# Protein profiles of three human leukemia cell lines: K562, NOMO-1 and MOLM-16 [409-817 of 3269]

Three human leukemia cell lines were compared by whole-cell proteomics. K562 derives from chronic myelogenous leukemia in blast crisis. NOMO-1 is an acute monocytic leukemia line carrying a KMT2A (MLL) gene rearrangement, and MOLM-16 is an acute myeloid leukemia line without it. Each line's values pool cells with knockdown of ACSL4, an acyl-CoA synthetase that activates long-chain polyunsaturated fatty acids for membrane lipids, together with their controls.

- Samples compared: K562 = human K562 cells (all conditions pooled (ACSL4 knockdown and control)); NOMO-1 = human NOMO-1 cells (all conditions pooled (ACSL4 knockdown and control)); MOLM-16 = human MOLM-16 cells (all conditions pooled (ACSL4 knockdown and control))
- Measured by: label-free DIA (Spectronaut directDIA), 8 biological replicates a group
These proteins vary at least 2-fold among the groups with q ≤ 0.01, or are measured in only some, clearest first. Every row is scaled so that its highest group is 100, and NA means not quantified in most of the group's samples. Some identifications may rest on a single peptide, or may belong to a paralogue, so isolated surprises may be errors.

STX3: K562 = 100, NOMO-1 = 29, MOLM-16 = 9; NFKB2: K562 = 30, NOMO-1 = 27, MOLM-16 = 100; PTMS: K562 = 100, NOMO-1 = 12, MOLM-16 = 44; RCSD1: K562 = 53, NOMO-1 = 100, MOLM-16 = 25; PAPSS1: K562 = 64, NOMO-1 = 100, MOLM-16 = 26; DNAJB6: K562 = 60, NOMO-1 = 19, MOLM-16 = 100; PRXL2B: K562 = 45, NOMO-1 = 7, MOLM-16 = 100; GNB1L: K562 = 100, NOMO-1 = 16, MOLM-16 = 18; PCCA: K562 = 26, NOMO-1 = 100, MOLM-16 = 36; PHKA2: K562 = 23, NOMO-1 = 97, MOLM-16 = 100; ACTN1: K562 = 24, NOMO-1 = 100, MOLM-16 = 70; TST: K562 = 24, NOMO-1 = 45, MOLM-16 = 100; EIF4A2: K562 = 25, NOMO-1 = 45, MOLM-16 = 100; ICAM3: K562 = NA, NOMO-1 = 100, MOLM-16 = 7; TKFC: K562 = 27, NOMO-1 = 39, MOLM-16 = 100.
LRRC47: K562 = 100, NOMO-1 = 26, MOLM-16 = 68; ELF1: K562 = 26, NOMO-1 = 100, MOLM-16 = 40; ARHGAP25: K562 = 100, NOMO-1 = 84, MOLM-16 = 22; PCCB: K562 = 26, NOMO-1 = 100, MOLM-16 = 41; TNKS1BP1: K562 = 52, NOMO-1 = 19, MOLM-16 = 100; DFFA: K562 = 97, NOMO-1 = 22, MOLM-16 = 100; PPIL2: K562 = 100, NOMO-1 = 34, MOLM-16 = 29; ERAP1: K562 = 23, NOMO-1 = 100, MOLM-16 = 37; NT5DC3: K562 = 46, NOMO-1 = 100, MOLM-16 = 21; FECH: K562 = 100, NOMO-1 = 21, MOLM-16 = 53; CASP6: K562 = 60, NOMO-1 = 25, MOLM-16 = 100; RYBP: K562 = 19, NOMO-1 = 13, MOLM-16 = 100; CUL1: K562 = 76, NOMO-1 = 27, MOLM-16 = 100; ANK1: K562 = 30, NOMO-1 = 7, MOLM-16 = 100; HP1BP3: K562 = 32, NOMO-1 = 30, MOLM-16 = 100.
VANGL1: K562 = 23, NOMO-1 = 14, MOLM-16 = 100; RAB29: K562 = 47, NOMO-1 = 100, MOLM-16 = 15; PLXNB2: K562 = 33, NOMO-1 = 100, MOLM-16 = 12; PLIN2: K562 = 28, NOMO-1 = 100, MOLM-16 = 23; MAP4K2: K562 = 17, NOMO-1 = 100, MOLM-16 = 34; XPNPEP1: K562 = 29, NOMO-1 = 81, MOLM-16 = 100; ATP11B: K562 = 39, NOMO-1 = 100, MOLM-16 = 22; NSUN5: K562 = 42, NOMO-1 = 100, MOLM-16 = 25; NUP214: K562 = 100, NOMO-1 = 28, MOLM-16 = 31; C6orf136: K562 = 100, NOMO-1 = 43, MOLM-16 = 18; DBNL: K562 = 36, NOMO-1 = 100, MOLM-16 = 24; NMT2: K562 = 58, NOMO-1 = 16, MOLM-16 = 100; CAPN2: K562 = 100, NOMO-1 = 30, MOLM-16 = 24; UBE2L6: K562 = 13, NOMO-1 = 78, MOLM-16 = 100; HSPH1: K562 = 27, NOMO-1 = 100, MOLM-16 = 27.
SORD: K562 = 100, NOMO-1 = 28, MOLM-16 = 55; CYRIB: K562 = 47, NOMO-1 = 100, MOLM-16 = 24; FDFT1: K562 = 43, NOMO-1 = 100, MOLM-16 = 24; USP4: K562 = 21, NOMO-1 = 65, MOLM-16 = 100; DGKZ: K562 = 27, NOMO-1 = 100, MOLM-16 = 70; SELENOH: K562 = 13, NOMO-1 = 62, MOLM-16 = 100; PPIF: K562 = 76, NOMO-1 = 100, MOLM-16 = 20; PSME2: K562 = 22, NOMO-1 = 100, MOLM-16 = 60; PNKD: K562 = 16, NOMO-1 = 26, MOLM-16 = 100; NFATC1: K562 = 77, NOMO-1 = 100, MOLM-16 = 18; PLGRKT: K562 = 8, NOMO-1 = 20, MOLM-16 = 100; SHMT1: K562 = 31, NOMO-1 = 100, MOLM-16 = 22; PRXL2A: K562 = 49, NOMO-1 = 19, MOLM-16 = 100; HMGXB4: K562 = 14, NOMO-1 = 89, MOLM-16 = 100; SRPK2: K562 = 74, NOMO-1 = 24, MOLM-16 = 100.
NNT: K562 = 29, NOMO-1 = 100, MOLM-16 = 37; PFKM: K562 = 65, NOMO-1 = 24, MOLM-16 = 100; HDHD5: K562 = 35, NOMO-1 = 100, MOLM-16 = 21; ARID3B: K562 = 100, NOMO-1 = 13, MOLM-16 = 21; ARHGAP4: K562 = 28, NOMO-1 = 86, MOLM-16 = 100; NEDD4: K562 = 90, NOMO-1 = 22, MOLM-16 = 100; SH3GLB2: K562 = 100, NOMO-1 = 28, MOLM-16 = 26; TBC1D1: K562 = 15, NOMO-1 = 100, MOLM-16 = 12; MAPK1: K562 = 100, NOMO-1 = 30, MOLM-16 = 30; GAA: K562 = 18, NOMO-1 = 100, MOLM-16 = 37; TMEM9: K562 = 100, NOMO-1 = 21, MOLM-16 = 47; MPI: K562 = 100, NOMO-1 = 20, MOLM-16 = 86; MAN2A2: K562 = 50, NOMO-1 = 20, MOLM-16 = 100; FYB1: K562 = 100, NOMO-1 = 81, MOLM-16 = 24; SPINT2: K562 = NA, NOMO-1 = 8, MOLM-16 = 100.
CTPS2: K562 = 30, NOMO-1 = 100, MOLM-16 = 60; CUL4B: K562 = 100, NOMO-1 = 27, MOLM-16 = 44; ATE1: K562 = 25, NOMO-1 = 59, MOLM-16 = 100; NFATC2: K562 = 25, NOMO-1 = 100, MOLM-16 = 35; STOM: K562 = 26, NOMO-1 = 25, MOLM-16 = 100; RASSF2: K562 = 12, NOMO-1 = 95, MOLM-16 = 100; HECTD1: K562 = 30, NOMO-1 = 68, MOLM-16 = 100; RB1: K562 = 27, NOMO-1 = 100, MOLM-16 = 25; RPP25: K562 = 100, NOMO-1 = 22, MOLM-16 = 10; DHX16: K562 = 100, NOMO-1 = 84, MOLM-16 = 31; BAZ1B: K562 = 44, NOMO-1 = 100, MOLM-16 = 30; OSBPL3: K562 = 100, NOMO-1 = 27, MOLM-16 = 23; RAB3IL1: K562 = 100, NOMO-1 = 7, MOLM-16 = 12; ALAD: K562 = 17, NOMO-1 = 61, MOLM-16 = 100; TEX2: K562 = 25, NOMO-1 = 78, MOLM-16 = 100.
GSTM2: K562 = 25, NOMO-1 = 37, MOLM-16 = 100; NCKAP1L: K562 = 25, NOMO-1 = 100, MOLM-16 = 77; TRMT1: K562 = 36, NOMO-1 = 26, MOLM-16 = 100; CHPF: K562 = 45, NOMO-1 = 100, MOLM-16 = 17; CYBB: K562 = 1, NOMO-1 = 100, MOLM-16 = NA; GMDS: K562 = 29, NOMO-1 = 100, MOLM-16 = 49; RNF213: K562 = 28, NOMO-1 = 50, MOLM-16 = 100; PTEN: K562 = 22, NOMO-1 = 100, MOLM-16 = 27; PTPN12: K562 = 54, NOMO-1 = 100, MOLM-16 = 27; IQSEC1: K562 = 100, NOMO-1 = 20, MOLM-16 = 60; LZTR1: K562 = 100, NOMO-1 = 21, MOLM-16 = 29; NECTIN2: K562 = 72, NOMO-1 = 20, MOLM-16 = 100; GLIPR2: K562 = 14, NOMO-1 = 100, MOLM-16 = 8; PTPN7: K562 = 25, NOMO-1 = 100, MOLM-16 = 73; DHRS11: K562 = 100, NOMO-1 = 11, MOLM-16 = 28.
SCD: K562 = 100, NOMO-1 = 97, MOLM-16 = 21; PTGS1: K562 = 51, NOMO-1 = 28, MOLM-16 = 100; TRMT2A: K562 = 100, NOMO-1 = 25, MOLM-16 = 24; FAM8A1: K562 = 55, NOMO-1 = 20, MOLM-16 = 100; BCAP29: K562 = 40, NOMO-1 = 19, MOLM-16 = 100; MRC2: K562 = 9, NOMO-1 = 100, MOLM-16 = 13; CHEK2: K562 = 23, NOMO-1 = 25, MOLM-16 = 100; SLC35A1: K562 = 9, NOMO-1 = 100, MOLM-16 = 90; ACSL5: K562 = 14, NOMO-1 = 100, MOLM-16 = 77; ECH1: K562 = 27, NOMO-1 = 83, MOLM-16 = 100; MBOAT7: K562 = 50, NOMO-1 = 26, MOLM-16 = 100; NIT2: K562 = 25, NOMO-1 = 100, MOLM-16 = 46; FAM32A: K562 = 21, NOMO-1 = 55, MOLM-16 = 100; AKR1B1: K562 = 12, NOMO-1 = 65, MOLM-16 = 100; RBPJ: K562 = 27, NOMO-1 = 100, MOLM-16 = 27.
SH3GLB1: K562 = 41, NOMO-1 = 25, MOLM-16 = 100; OAT: K562 = 72, NOMO-1 = 28, MOLM-16 = 100; PSRC1: K562 = 100, NOMO-1 = 40, MOLM-16 = 12; DNM1: K562 = 20, NOMO-1 = 100, MOLM-16 = 29; JUP: K562 = 100, NOMO-1 = 31, MOLM-16 = 21; THNSL1: K562 = 54, NOMO-1 = 28, MOLM-16 = 100; FUT4: K562 = 17, NOMO-1 = 100, MOLM-16 = 15; GTF2I: K562 = 33, NOMO-1 = 100, MOLM-16 = 75; IMPACT: K562 = 23, NOMO-1 = 60, MOLM-16 = 100; PARL: K562 = 24, NOMO-1 = 100, MOLM-16 = 41; PGM3: K562 = 100, NOMO-1 = 30, MOLM-16 = 40; CHST11: K562 = 34, NOMO-1 = 100, MOLM-16 = 19; ATP2A3: K562 = 25, NOMO-1 = 100, MOLM-16 = 62; MTOR: K562 = 100, NOMO-1 = 29, MOLM-16 = 78; ABHD12: K562 = 80, NOMO-1 = 100, MOLM-16 = 27.
LMBRD2: K562 = 36, NOMO-1 = 100, MOLM-16 = 11; NAV1: K562 = 100, NOMO-1 = 24, MOLM-16 = 17; SPI1: K562 = 16, NOMO-1 = 100, MOLM-16 = 24; ITPK1: K562 = 24, NOMO-1 = 100, MOLM-16 = 30; SSBP4: K562 = 45, NOMO-1 = 10, MOLM-16 = 100; PLPBP: K562 = 29, NOMO-1 = 98, MOLM-16 = 100; IGF2R: K562 = 86, NOMO-1 = 100, MOLM-16 = 22; ICAM1: K562 = 66, NOMO-1 = 24, MOLM-16 = 100; DERPC: K562 = 88, NOMO-1 = 100, MOLM-16 = 19; KSR1: K562 = 100, NOMO-1 = 12, MOLM-16 = 44; PTPN1: K562 = 40, NOMO-1 = 27, MOLM-16 = 100; AGK: K562 = 73, NOMO-1 = 30, MOLM-16 = 100; KRI1: K562 = 24, NOMO-1 = 28, MOLM-16 = 100; SUCLA2: K562 = 32, NOMO-1 = 100, MOLM-16 = 43; TMEM230: K562 = 22, NOMO-1 = 22, MOLM-16 = 100.
TMEM65: K562 = 20, NOMO-1 = 100, MOLM-16 = 39; FNDC3B: K562 = 18, NOMO-1 = 100, MOLM-16 = 40; RAPGEF1: K562 = 42, NOMO-1 = 100, MOLM-16 = 20; FKBP4: K562 = 31, NOMO-1 = 62, MOLM-16 = 100; VAMP8: K562 = 22, NOMO-1 = 100, MOLM-16 = 32; FBXO38: K562 = 56, NOMO-1 = 100, MOLM-16 = 20; UBAP2: K562 = 96, NOMO-1 = 100, MOLM-16 = 26; GPX1: K562 = 6, NOMO-1 = 100, MOLM-16 = 31; CDC37: K562 = 35, NOMO-1 = 24, MOLM-16 = 100; SLC25A29: K562 = 24, NOMO-1 = 34, MOLM-16 = 100; TTC7A: K562 = 47, NOMO-1 = 100, MOLM-16 = 10; SLC17A5: K562 = 17, NOMO-1 = 100, MOLM-16 = 12; ZC3HAV1L: K562 = 25, NOMO-1 = 26, MOLM-16 = 100; MSMO1: K562 = 71, NOMO-1 = 100, MOLM-16 = 12; CHD1: K562 = 100, NOMO-1 = 47, MOLM-16 = 32.
SOCS2: K562 = 100, NOMO-1 = 61, MOLM-16 = 10; PRKAR2B: K562 = 100, NOMO-1 = 16, MOLM-16 = 71; BTK: K562 = 87, NOMO-1 = 33, MOLM-16 = 100; PYCR2: K562 = 100, NOMO-1 = 83, MOLM-16 = 30; RNASEH2A: K562 = 29, NOMO-1 = 100, MOLM-16 = 55; ACP3: K562 = NA, NOMO-1 = 100, MOLM-16 = 13; GALT: K562 = 19, NOMO-1 = 100, MOLM-16 = 15; CLCN7: K562 = 100, NOMO-1 = 93, MOLM-16 = 31; CCDC71L: K562 = 100, NOMO-1 = 10, MOLM-16 = 36; SLC5A3: K562 = 20, NOMO-1 = 100, MOLM-16 = 33; ZNF93: K562 = 10, NOMO-1 = 13, MOLM-16 = 100; MTMR12: K562 = 28, NOMO-1 = 61, MOLM-16 = 100; PBK: K562 = 100, NOMO-1 = 53, MOLM-16 = 30; LRWD1: K562 = 100, NOMO-1 = 32, MOLM-16 = 85; PSMB9: K562 = NA, NOMO-1 = 100, MOLM-16 = 11.
MIPEP: K562 = 45, NOMO-1 = 100, MOLM-16 = 29; HSPA13: K562 = 32, NOMO-1 = 100, MOLM-16 = 27; CAVIN1: K562 = 100, NOMO-1 = NA, MOLM-16 = 13; TGFBR1: K562 = 100, NOMO-1 = 91, MOLM-16 = 22; DNAJC5: K562 = 21, NOMO-1 = 100, MOLM-16 = 58; SCD5: K562 = NA, NOMO-1 = 100, MOLM-16 = 2; PARVB: K562 = 68, NOMO-1 = 28, MOLM-16 = 100; ME2: K562 = 46, NOMO-1 = 100, MOLM-16 = 28; MICAL1: K562 = 12, NOMO-1 = 100, MOLM-16 = 9; ADD3: K562 = 32, NOMO-1 = 65, MOLM-16 = 100; RNASEH2C: K562 = 18, NOMO-1 = 100, MOLM-16 = 45; NR3C1: K562 = 41, NOMO-1 = 100, MOLM-16 = 20; FAM117A: K562 = 29, NOMO-1 = 20, MOLM-16 = 100; SORT1: K562 = 100, NOMO-1 = 21, MOLM-16 = 34; MTSS1: K562 = 6, NOMO-1 = 4, MOLM-16 = 100.
TAP1: K562 = 11, NOMO-1 = 100, MOLM-16 = 39; VWA8: K562 = 31, NOMO-1 = 100, MOLM-16 = 44; SCYL1: K562 = 39, NOMO-1 = 31, MOLM-16 = 100; SLC12A9: K562 = 52, NOMO-1 = 100, MOLM-16 = 22; TATDN1: K562 = 64, NOMO-1 = 100, MOLM-16 = 23; CDC42BPB: K562 = 75, NOMO-1 = 20, MOLM-16 = 100; PHACTR2: K562 = 20, NOMO-1 = 99, MOLM-16 = 100; HSD17B11: K562 = 47, NOMO-1 = 100, MOLM-16 = 29; DAGLB: K562 = 29, NOMO-1 = 100, MOLM-16 = 40; EIF2A: K562 = 32, NOMO-1 = 100, MOLM-16 = 35; DDX56: K562 = 100, NOMO-1 = 30, MOLM-16 = 45; SERPINB9: K562 = 100, NOMO-1 = 33, MOLM-16 = 68; SUGP2: K562 = 56, NOMO-1 = 31, MOLM-16 = 100; AGPAT3: K562 = 23, NOMO-1 = 35, MOLM-16 = 100; UBR4: K562 = 100, NOMO-1 = 35, MOLM-16 = 93.
HIP1R: K562 = 100, NOMO-1 = 49, MOLM-16 = 20; WAPL: K562 = 32, NOMO-1 = 100, MOLM-16 = 73; GRHPR: K562 = 100, NOMO-1 = 28, MOLM-16 = 75; STAT3: K562 = 38, NOMO-1 = 32, MOLM-16 = 100; TNFAIP8: K562 = 20, NOMO-1 = 100, MOLM-16 = 13; SBDS: K562 = 100, NOMO-1 = 34, MOLM-16 = 31; HUWE1: K562 = 33, NOMO-1 = 94, MOLM-16 = 100; H6PD: K562 = 23, NOMO-1 = 100, MOLM-16 = 68; APOBEC3G: K562 = 14, NOMO-1 = 50, MOLM-16 = 100; TRAP1: K562 = 100, NOMO-1 = 93, MOLM-16 = 34; DDT: K562 = 100, NOMO-1 = 83, MOLM-16 = 20; UNC93B1: K562 = 17, NOMO-1 = 100, MOLM-16 = 20; XRCC4: K562 = 25, NOMO-1 = 100, MOLM-16 = 31; SLC27A2: K562 = 100, NOMO-1 = 70, MOLM-16 = 17; CBX4: K562 = 46, NOMO-1 = 100, MOLM-16 = 24.
PLCG1: K562 = 45, NOMO-1 = 27, MOLM-16 = 100; GSTCD: K562 = 64, NOMO-1 = 100, MOLM-16 = 26; TBC1D20: K562 = 90, NOMO-1 = 16, MOLM-16 = 100; ALDH1A1: K562 = 5, NOMO-1 = 9, MOLM-16 = 100; CNOT4: K562 = 100, NOMO-1 = 27, MOLM-16 = 80; TMOD1: K562 = 45, NOMO-1 = 26, MOLM-16 = 100; FTH1: K562 = 23, NOMO-1 = 20, MOLM-16 = 100; GFPT1: K562 = 100, NOMO-1 = 36, MOLM-16 = 72; PKMYT1: K562 = 100, NOMO-1 = 29, MOLM-16 = 25; CHPT1: K562 = 100, NOMO-1 = 19, MOLM-16 = 59; NARF: K562 = 76, NOMO-1 = 26, MOLM-16 = 100; LRPAP1: K562 = 41, NOMO-1 = 100, MOLM-16 = 28; RAB11FIP1: K562 = 99, NOMO-1 = 100, MOLM-16 = 30; LUZP1: K562 = 68, NOMO-1 = 32, MOLM-16 = 100; TFPI: K562 = 100, NOMO-1 = 9, MOLM-16 = 14.
MINPP1: K562 = 34, NOMO-1 = 27, MOLM-16 = 100; PKN1: K562 = 35, NOMO-1 = 40, MOLM-16 = 100; HACD2: K562 = 6, NOMO-1 = 100, MOLM-16 = 94; UCKL1: K562 = 26, NOMO-1 = 93, MOLM-16 = 100; ZEB2: K562 = 29, NOMO-1 = 66, MOLM-16 = 100; APAF1: K562 = 27, NOMO-1 = 100, MOLM-16 = 74; TTL: K562 = 42, NOMO-1 = 22, MOLM-16 = 100; MAGI1: K562 = 18, NOMO-1 = 18, MOLM-16 = 100; RASA3: K562 = 25, NOMO-1 = 100, MOLM-16 = 38; ARHGEF10: K562 = 49, NOMO-1 = 24, MOLM-16 = 100; NUDT19: K562 = 38, NOMO-1 = 23, MOLM-16 = 100; PMVK: K562 = 35, NOMO-1 = 67, MOLM-16 = 100; NDRG1: K562 = 15, NOMO-1 = 100, MOLM-16 = 9; ACOX3: K562 = 27, NOMO-1 = 100, MOLM-16 = 8; RANBP1: K562 = 100, NOMO-1 = 29, MOLM-16 = 23.
TPD52: K562 = 18, NOMO-1 = 92, MOLM-16 = 100; PCK2: K562 = 100, NOMO-1 = 41, MOLM-16 = 27; GRAMD4: K562 = 19, NOMO-1 = 100, MOLM-16 = 43; PIK3AP1: K562 = 42, NOMO-1 = 100, MOLM-16 = 19; PLOD1: K562 = 63, NOMO-1 = 30, MOLM-16 = 100; IFITM1: K562 = 100, NOMO-1 = 5, MOLM-16 = 81; UBR1: K562 = 33, NOMO-1 = 24, MOLM-16 = 100; EFL1: K562 = 100, NOMO-1 = 29, MOLM-16 = 83; FAHD1: K562 = 50, NOMO-1 = 100, MOLM-16 = 18; FAM118A: K562 = 61, NOMO-1 = 24, MOLM-16 = 100; USP3: K562 = 100, NOMO-1 = 30, MOLM-16 = 79; UXS1: K562 = 20, NOMO-1 = 100, MOLM-16 = 37; MGAT1: K562 = 30, NOMO-1 = 100, MOLM-16 = 49; TLCD1: K562 = 100, NOMO-1 = 7, MOLM-16 = NA; USP28: K562 = 56, NOMO-1 = 27, MOLM-16 = 100.
PDCD4: K562 = 27, NOMO-1 = 42, MOLM-16 = 100; UBASH3A: K562 = 14, NOMO-1 = NA, MOLM-16 = 100; HOXB9: K562 = 100, NOMO-1 = NA, MOLM-16 = 9; SPTB: K562 = 100, NOMO-1 = 11, MOLM-16 = 18; SFXN1: K562 = 100, NOMO-1 = 82, MOLM-16 = 33; EOGT: K562 = 19, NOMO-1 = 28, MOLM-16 = 100; LPCAT3: K562 = 20, NOMO-1 = 23, MOLM-16 = 100; ARHGAP18: K562 = 100, NOMO-1 = 34, MOLM-16 = 47; RPS6KA3: K562 = 34, NOMO-1 = 50, MOLM-16 = 100; C19orf12: K562 = 33, NOMO-1 = 16, MOLM-16 = 100; TNFAIP8L2: K562 = 24, NOMO-1 = 100, MOLM-16 = 58; ILVBL: K562 = 29, NOMO-1 = 48, MOLM-16 = 100; PLEC: K562 = 38, NOMO-1 = 100, MOLM-16 = 38; AUH: K562 = 100, NOMO-1 = 21, MOLM-16 = 41; UHRF1: K562 = 34, NOMO-1 = 100, MOLM-16 = 73.
taurus) similar to alpha-2-macroglobulin isoform 1 (ENSEMBL:ENSBTAP00000024146): K562 = 22, NOMO-1 = 100, MOLM-16 = 34; OTUD7B: K562 = 100, NOMO-1 = 23, MOLM-16 = 53; GIT2: K562 = 31, NOMO-1 = 84, MOLM-16 = 100; MAFK: K562 = 71, NOMO-1 = 100, MOLM-16 = 14; CMIP: K562 = 100, NOMO-1 = 72, MOLM-16 = 26; ALKBH3: K562 = 23, NOMO-1 = 59, MOLM-16 = 100; STEAP3: K562 = 30, NOMO-1 = 29, MOLM-16 = 100; TPMT: K562 = 81, NOMO-1 = 36, MOLM-16 = 100; HEXB: K562 = 35, NOMO-1 = 100, MOLM-16 = 29; ACSF3: K562 = 75, NOMO-1 = 31, MOLM-16 = 100; CHCHD6: K562 = 21, NOMO-1 = 100, MOLM-16 = 23; NPC1: K562 = 100, NOMO-1 = 45, MOLM-16 = 25; PPP1R12A: K562 = 55, NOMO-1 = 32, MOLM-16 = 100; TDRKH: K562 = 75, NOMO-1 = 21, MOLM-16 = 100; MRRF: K562 = 72, NOMO-1 = 100, MOLM-16 = 27.
CCNB1: K562 = 100, NOMO-1 = 74, MOLM-16 = 33; KIF1B: K562 = 46, NOMO-1 = 26, MOLM-16 = 100; ADSS1: K562 = 55, NOMO-1 = 100, MOLM-16 = 17; EBNA1BP2: K562 = 100, NOMO-1 = 40, MOLM-16 = 31; SYPL1: K562 = 30, NOMO-1 = 19, MOLM-16 = 100; TRIO: K562 = 32, NOMO-1 = 89, MOLM-16 = 100; GNAQ: K562 = 29, NOMO-1 = 36, MOLM-16 = 100; RAB4B: K562 = 32, NOMO-1 = 67, MOLM-16 = 100; PODXL2: K562 = 38, NOMO-1 = 100, MOLM-16 = 13; SYK: K562 = 30, NOMO-1 = 100, MOLM-16 = 39; CBR1: K562 = 34, NOMO-1 = 100, MOLM-16 = 41; FAR2: K562 = 21, NOMO-1 = 100, MOLM-16 = 62; FLAD1: K562 = 100, NOMO-1 = 34, MOLM-16 = 64; ANKMY2: K562 = 71, NOMO-1 = 32, MOLM-16 = 100; RCC1: K562 = 61, NOMO-1 = 30, MOLM-16 = 100.
ABCF2: K562 = 100, NOMO-1 = 28, MOLM-16 = 69; WDR73: K562 = 100, NOMO-1 = 28, MOLM-16 = 22; WDR89: K562 = 26, NOMO-1 = 55, MOLM-16 = 100; PRTN3: K562 = 2, NOMO-1 = 100, MOLM-16 = NA; PRMT7: K562 = 100, NOMO-1 = 74, MOLM-16 = 30; CMAS: K562 = 63, NOMO-1 = 33, MOLM-16 = 100; KDM4A: K562 = 29, NOMO-1 = 83, MOLM-16 = 100; CNDP2: K562 = 76, NOMO-1 = 33, MOLM-16 = 100; FLNC: K562 = 100, NOMO-1 = 6, MOLM-16 = 10; CHML: K562 = 100, NOMO-1 = 26, MOLM-16 = 52; MFGE8: K562 = 100, NOMO-1 = 25, MOLM-16 = 76; BRIX1: K562 = 100, NOMO-1 = 49, MOLM-16 = 33; GXYLT1: K562 = 31, NOMO-1 = 78, MOLM-16 = 100; GPD2: K562 = 32, NOMO-1 = 67, MOLM-16 = 100; MROH1: K562 = 24, NOMO-1 = 56, MOLM-16 = 100.
RBM47: K562 = 12, NOMO-1 = 100, MOLM-16 = NA; SIRT6: K562 = 100, NOMO-1 = 89, MOLM-16 = 24; DTD1: K562 = 100, NOMO-1 = 97, MOLM-16 = 22; NAA80: K562 = 44, NOMO-1 = 26, MOLM-16 = 100; SARS1: K562 = 75, NOMO-1 = 33, MOLM-16 = 100; ITGAM: K562 = 11, NOMO-1 = 100, MOLM-16 = 21; TIMM21: K562 = 85, NOMO-1 = 100, MOLM-16 = 29; ITPR2: K562 = 33, NOMO-1 = 41, MOLM-16 = 100; WRN: K562 = 63, NOMO-1 = 32, MOLM-16 = 100; CSTB: K562 = 28, NOMO-1 = 40, MOLM-16 = 100; FMR1: K562 = 60, NOMO-1 = 34, MOLM-16 = 100; MPC1: K562 = 54, NOMO-1 = 100, MOLM-16 = 19; FHIP2A: K562 = 34, NOMO-1 = 38, MOLM-16 = 100; TFB2M: K562 = 100, NOMO-1 = 62, MOLM-16 = 33; CLIP2: K562 = 26, NOMO-1 = 100, MOLM-16 = 34.
LRCH4: K562 = 32, NOMO-1 = 100, MOLM-16 = 49; POR: K562 = 51, NOMO-1 = 100, MOLM-16 = 35; PLD3: K562 = 35, NOMO-1 = 100, MOLM-16 = 50; LIMK1: K562 = 20, NOMO-1 = 100, MOLM-16 = 49; IL18: K562 = 13, NOMO-1 = 65, MOLM-16 = 100; PRNP: K562 = 18, NOMO-1 = 17, MOLM-16 = 100; MICU2: K562 = 29, NOMO-1 = 100, MOLM-16 = 35; DHRS1: K562 = 94, NOMO-1 = 100, MOLM-16 = 29; APLP2: K562 = 19, NOMO-1 = 100, MOLM-16 = 41; NIT1: K562 = 100, NOMO-1 = 27, MOLM-16 = 59; CARNMT1: K562 = 37, NOMO-1 = 29, MOLM-16 = 100; PREPL: K562 = 47, NOMO-1 = 100, MOLM-16 = 29; ACSM3: K562 = 100, NOMO-1 = 3, MOLM-16 = 25; MYH9: K562 = 36, NOMO-1 = 100, MOLM-16 = 63; PPIP5K2: K562 = 60, NOMO-1 = 100, MOLM-16 = 38.
ENDOD1: K562 = 100, NOMO-1 = 97, MOLM-16 = 13; HK1: K562 = 39, NOMO-1 = 43, MOLM-16 = 100; CDC34: K562 = 100, NOMO-1 = 36, MOLM-16 = 27; RASA2: K562 = 24, NOMO-1 = 100, MOLM-16 = 20; CASP8: K562 = 37, NOMO-1 = 100, MOLM-16 = 78; RSBN1L: K562 = 37, NOMO-1 = 100, MOLM-16 = 33; PRKAR1A: K562 = 35, NOMO-1 = 55, MOLM-16 = 100; NUDT5: K562 = 100, NOMO-1 = 29, MOLM-16 = 67; SRPK1: K562 = 100, NOMO-1 = 62, MOLM-16 = 32; SLC16A3: K562 = NA, NOMO-1 = 100, MOLM-16 = 3; UBE2L3: K562 = 100, NOMO-1 = 21, MOLM-16 = 23; PKLR: K562 = 100, NOMO-1 = 33, MOLM-16 = 12; RRS1: K562 = 100, NOMO-1 = 44, MOLM-16 = 27; SH3BGRL: K562 = 41, NOMO-1 = 21, MOLM-16 = 100; GLO1: K562 = 100, NOMO-1 = 62, MOLM-16 = 26.
ZNF8: K562 = 24, NOMO-1 = 19, MOLM-16 = 100; SLC39A11: K562 = 27, NOMO-1 = 100, MOLM-16 = 24; SDF2L1: K562 = 100, NOMO-1 = 44, MOLM-16 = 25; TMEM30A: K562 = 31, NOMO-1 = 100, MOLM-16 = 26; SEC24D: K562 = 28, NOMO-1 = 100, MOLM-16 = 62; ZC3H8: K562 = 100, NOMO-1 = 29, MOLM-16 = 72; LMNA: K562 = 100, NOMO-1 = 51, MOLM-16 = 38; RPF2: K562 = 100, NOMO-1 = 41, MOLM-16 = 27; DNAJC11: K562 = 100, NOMO-1 = 38, MOLM-16 = 96; CARD8: K562 = 21, NOMO-1 = 100, MOLM-16 = 40; COMTD1: K562 = 100, NOMO-1 = 82, MOLM-16 = 12; PPP1R12C: K562 = 32, NOMO-1 = 32, MOLM-16 = 100; CYB5R2: K562 = 22, NOMO-1 = 100, MOLM-16 = NA; PITHD1: K562 = 100, NOMO-1 = 35, MOLM-16 = 84; SH3BGRL3: K562 = 24, NOMO-1 = 24, MOLM-16 = 100.
ANKH: K562 = 22, NOMO-1 = 100, MOLM-16 = 62; POLR3D: K562 = 82, NOMO-1 = 35, MOLM-16 = 100; APPL1: K562 = 37, NOMO-1 = 79, MOLM-16 = 100; EPB41L2: K562 = 100, NOMO-1 = 36, MOLM-16 = 58; EXD2: K562 = 32, NOMO-1 = 30, MOLM-16 = 100; THEM6: K562 = 26, NOMO-1 = 100, MOLM-16 = 27; TMED7: K562 = 36, NOMO-1 = 100, MOLM-16 = 31; ORC5: K562 = 100, NOMO-1 = 34, MOLM-16 = 77; CD36: K562 = 10, NOMO-1 = 100, MOLM-16 = 82; AP1G2: K562 = 33, NOMO-1 = 100, MOLM-16 = 74; AK4: K562 = 100, NOMO-1 = 34, MOLM-16 = 76; SLC39A9: K562 = 22, NOMO-1 = 100, MOLM-16 = 41; SKAP2: K562 = 28, NOMO-1 = 100, MOLM-16 = 32; PYCARD: K562 = 16, NOMO-1 = 100, MOLM-16 = 41; MAP7D3: K562 = 29, NOMO-1 = 49, MOLM-16 = 100.
BPNT2: K562 = 23, NOMO-1 = 91, MOLM-16 = 100; ITPR1: K562 = 36, NOMO-1 = 42, MOLM-16 = 100; CCDC50: K562 = 91, NOMO-1 = 100, MOLM-16 = 31; MLEC: K562 = 34, NOMO-1 = 100, MOLM-16 = 81.